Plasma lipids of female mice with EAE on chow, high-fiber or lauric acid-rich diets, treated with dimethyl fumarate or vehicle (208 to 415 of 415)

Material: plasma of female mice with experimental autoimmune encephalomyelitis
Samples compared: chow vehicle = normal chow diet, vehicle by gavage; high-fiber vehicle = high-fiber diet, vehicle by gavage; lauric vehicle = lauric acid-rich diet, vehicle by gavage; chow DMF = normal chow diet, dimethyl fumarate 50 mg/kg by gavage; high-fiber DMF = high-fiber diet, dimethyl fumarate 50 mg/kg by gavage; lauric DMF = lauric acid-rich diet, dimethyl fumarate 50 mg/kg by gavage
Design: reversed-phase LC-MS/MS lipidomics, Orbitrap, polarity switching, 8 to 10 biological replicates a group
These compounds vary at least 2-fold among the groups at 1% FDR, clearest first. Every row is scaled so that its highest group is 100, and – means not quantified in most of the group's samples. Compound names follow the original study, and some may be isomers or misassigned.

molecule	chow vehicle	high-fiber vehicle	lauric vehicle	chow DMF	high-fiber DMF	lauric DMF
PC O-39:3	27	13	100	19	14	55
PE O-18:1_22:5	20	97	40	20	100	46
PC 18:0_22:4	23	96	69	24	100	67
PC O-36:5	37	90	21	42	100	26
LPC 17:2	33	19	87	34	17	100
PC O-34:3	34	100	24	38	92	27
TG 51:4	79	54	19	100	42	8
HexCer 18:1;O2/24:2	28	19	100	29	23	87
PC O-41:1	20	21	81	27	20	100
TG 48:0	24	15	100	32	15	87
HexCer 18:0;O3/24:0	34	29	100	19	23	89
TG 51:5	65	30	10	100	21	6
TG 62:4	30	62	9	100	42	5
PI 18:0_22:6	28	15	69	27	19	100
TG 16:0_18:2_20:4	78	98	22	82	100	15
TG 54:8	100	43	17	81	53	8
PC O-34:5	18	100	30	18	86	50
LNAPE 18:1/20:1	22	22	95	21	26	100
Cer 18:0;O3/16:0	20	28	100	21	21	94
TG O-18:0_16:0_18:2	54	50	12	100	28	7
TG O-50:0	19	16	100	26	12	59
PG 18:2_20:4	36	100	20	30	96	27
Cer 18:1;O2/16:0	22	45	100	23	37	75
LPC 22:4	20	82	44	26	100	56
PC O-20:0_22:5	23	80	79	22	100	85
LNAPE 18:1/21:0	27	22	100	24	22	85
TG 58:8	100	69	23	99	74	20
SE 29:1/20:4	79	99	20	89	100	30
TG 43:2	8	18	100	10	17	83
TG 57:9	100	40	19	93	30	14
TG O-50:1	17	20	100	22	13	58
TG 52:5	100	72	27	98	86	17
LPC 20:2	21	21	100	23	27	86
TG 60:4	43	100	14	99	63	8
Cer 18:1;O2/20:0	32	36	100	25	37	94
PC 18:1_22:0	23	37	100	30	38	81
LPC 24:3	11	12	100	12	14	94
LPC 16:1	18	21	100	22	20	95
PE O-16:0_18:2	70	89	22	68	100	19
HexCer 18:1;O2/24:1	33	29	100	34	26	82
PC 20:1_22:5	31	59	100	31	72	99
PG 18:2_18:2	76	100	23	61	96	25
LNAPE 22:4/N-20:0	23	80	57	20	100	49
Cer 18:0;O3/22:0;O	42	41	100	32	31	97
PC O-16:0_22:5	22	90	61	21	100	91
TG 68:5	49	49	10	100	61	5
TG 49:1	25	15	100	29	13	66
PE 34:1	25	24	100	29	26	88
TG 45:2	9	25	100	7	28	59
LNAPE 20:2/N-20:0	27	27	100	25	30	97
SL 17:0;O/16:1	14	10	70	12	15	100
TG 62:8	61	100	27	62	64	14
PI 16:0_16:0	18	16	100	14	13	67
PE O-16:1_22:5	25	90	74	21	100	82
Cer 18:0;O2/24:1	32	17	100	30	20	70
Cer 18:0;O2/25:0	50	18	100	58	19	76
HexCer 18:0;O3/22:0;O	37	38	97	28	30	100
HexCer 18:1;O2/16:0	22	36	100	27	30	79
Cer 18:0;O3/20:0	23	31	100	23	31	87
LPI 22:6	44	19	72	42	27	100
Cer 18:0;O3/24:0	26	37	100	26	29	79
PC 24:0_18:1	24	36	100	30	38	79
PI 18:1_18:2	68	95	30	61	100	32
PE 40:4	40	80	20	34	100	14
TG 70:5	64	76	21	100	80	7
Cer 18:1;O2/24:1	41	26	100	40	29	91
TG 60:8	83	100	37	88	83	25
PC 17:0_22:6	98	37	28	100	52	42
Cer 18:0;O2/16:0	22	29	100	40	19	64
PC O-22:2_20:4	55	100	14	50	84	30
PC O-35:2	60	87	27	56	100	31
PC 16:0_18:3	30	55	100	32	72	89
PC O-20:2_20:4	92	91	26	80	100	31
PI 18:2_20:4	56	78	22	53	100	32
TG 68:6	60	35	11	100	30	7
Cer 18:0;O2/24:0	26	23	100	33	21	57
HexCer 18:1;O2/20:0	32	37	87	25	37	100
SE 28:1/20:3	87	30	35	100	33	48
PE O-20:1_20:4	67	88	27	81	100	34
PE O-38:4	100	100	33	87	93	38
PG 18:1_20:4	26	89	70	27	85	100
PC 37:4	63	80	29	64	100	38
TG 67:4	65	66	18	100	74	3
PC 41:7	100	23	73	91	41	76
PE O-20:1_22:6	100	58	27	77	61	37
Cer 18:0;O3/21:0	30	31	100	27	35	73
SM 44:2;2O	51	29	89	57	36	100
TG 60:3	29	100	11	51	16	7
TG 51:1 or TG 16:0_17:0_18:1	37	20	100	43	15	58
PC O-38:1	33	24	100	33	28	91
PC 39:2	30	26	100	34	34	79
FA 18:2	81	92	25	41	100	23
PE 40:6	100	26	56	79	32	60
ST 29:1;O;S	100	61	27	87	68	43
TG O-58:3	84	88	20	100	73	18
TG 17:1_18:2_18:2	88	46	29	100	35	16
PE O-18:0_22:4	84	100	38	61	97	35
TG 66:2	12	16	100	28	14	64
TG 54:7	100	70	24	84	36	13
Cer 18:0;O3/25:0	43	35	100	41	30	96
LPC 21:1	27	11	100	29	29	91
TG 51:2	43	21	100	45	17	59
TG 53:5	88	47	28	100	29	15
TG 66:5	45	50	15	100	57	8
HexCer 18:1;O2/23:0	24	20	89	23	23	100
TG 47:2	23	22	100	18	19	67
TG 53:2	51	26	100	60	17	62
SE 29:1/18:2	100	80	39	98	77	44
SE 28:1/18:1	97	47	24	100	50	31
PE O-18:1_18:2	84	88	40	88	100	37
PC 20:2_20:4	42	74	29	45	100	34
TG 64:1	20	18	100	25	16	70
TG 14:0_16:0_22:6	29	21	100	28	19	73
TG 52:1	35	29	100	41	17	67
PC O-34:2	64	99	40	54	100	36
TG 70:2	14	16	100	27	17	58
TG 50:1	97	74	57	100	74	41
PC 18:2_20:4	42	95	52	49	100	55
PE O-18:1_22:6	100	56	34	85	61	41
TG 68:2	12	16	100	31	16	56
CE 18:3	38	25	71	30	39	100
TG 55:6	87	62	39	100	64	25
PC O-18:1_22:1	31	38	72	16	38	100
TG 18:1_18:2_23:0	46	62	20	100	52	13
PE O-16:1_18:2	66	100	40	67	93	36
TG 54:2	29	34	100	34	19	52
PE 38:6	100	30	47	84	50	56
TG 61:3	55	57	20	100	44	13
TG 60:9	80	98	42	100	89	35
TG 56:3	34	34	100	44	20	52
LPE 22:6	99	38	90	100	55	81
PC 18:0_24:4	32	74	51	37	100	51
PG 18:0_18:2	42	100	61	34	83	47
PC O-18:0_20:4	34	71	100	29	62	63
TG 53:4	80	58	37	100	49	22
PC O-18:1_18:2	47	100	39	44	93	37
LPC O-24:2	78	100	34	68	85	39
DLCL 18:2_18:2	61	100	30	49	96	31
TG 50:0	38	26	100	58	25	74
FA 18:1	49	43	100	27	53	82
PC 39:7	100	32	62	88	41	81
TG 16:0_18:1_22:6	100	48	37	94	55	26
FA 22:6	100	27	83	59	35	62
PC 41:6	100	36	72	97	49	61
TG 60:7	56	100	44	52	72	28
PE O-18:1_20:4	58	100	40	58	98	50
PC 20:0_22:6	100	35	89	92	45	93
PC O-18:0_18:2	96	91	49	82	100	41
PI 17:0_20:4	100	64	43	96	87	54
TG O-54:2	70	67	25	100	45	15
PC O-44:4	73	100	46	70	98	51
TG 58:5	40	48	100	60	29	57
TG 59:5	71	33	47	100	24	21
PC 20:0_20:4	47	100	77	55	98	70
TG 70:6	77	58	24	100	51	19
PG 16:0_18:2	40	72	94	33	76	100
TG 54:4	66	100	52	80	70	35
TG 64:4	54	56	30	100	45	16
SM 43:3;O2	53	28	56	45	36	100
PC 37:6	92	37	50	100	58	68
TG 60:1	32	33	100	31	25	73
TG O-60:2	95	97	49	100	92	36
PG 18:1_18:2	36	100	57	46	97	60
TG 59:7	89	56	54	100	60	36
TG 64:2	22	28	100	35	21	68
TG 68:1	33	23	100	44	27	76
SM 41:3;2O	90	93	45	100	96	72
PE O-16:1_20:4	45	100	40	54	88	47
TG 57:7	94	70	47	100	65	38
TG 58:7	77	100	54	94	93	47
TG 58:3	25	100	34	50	50	16
LNAPE 40:6	95	43	39	100	53	47
PC 22:0_20:4	49	100	63	59	95	67
LPC 24:4	47	87	62	55	100	67
SM 36:3;O2	49	76	45	56	100	55
TG 55:3	59	42	100	82	28	59
PC 18:2_22:0	47	100	87	57	81	63
TG 53:1	58	33	100	73	30	59
PC O-22:0_20:4	73	100	44	62	100	50
CAR 14:1	66	39	100	32	34	79
TG 51:3	100	57	62	94	39	32
TG 70:3	21	31	100	49	28	59
TG 61:1	60	32	100	49	28	81
PC 20:4_22:4	61	82	41	62	100	51
TG 57:2	53	46	41	100	38	20
TG 66:4	62	66	35	100	71	22
PC 40:8	48	93	70	58	100	76
TG O-56:2	100	96	52	100	74	38
CAR 16:2	100	64	41	47	72	52
CAR 18:1	89	100	83	33	87	88
PE O-22:2_22:6	100	44	54	88	65	70
TG 49:3	79	44	73	100	32	49
TG 60:5	51	54	74	100	32	39
CAR 16:1	77	56	92	38	53	100
TG 57:3	70	62	41	100	60	30
TG 62:9	56	100	65	66	72	44
TG 70:4	55	100	56	92	84	31
PC O-32:3	52	100	57	47	84	72
TG 56:2	32	56	100	67	35	52
LNAPE 42:6	100	44	52	91	63	65
TG 12:0_18:2_20:4	30	100	84	45	90	42
TG 57:4	52	54	45	100	38	30
CAR 14:2	100	55	38	49	65	49
TG 55:2	62	41	74	100	36	44
TG 55:4	85	60	72	100	50	42
TG 54:1	44	50	100	65	35	63
TG 53:3	94	60	93	100	45	62
PE 17:0_18:2	95	80	47	100	94	55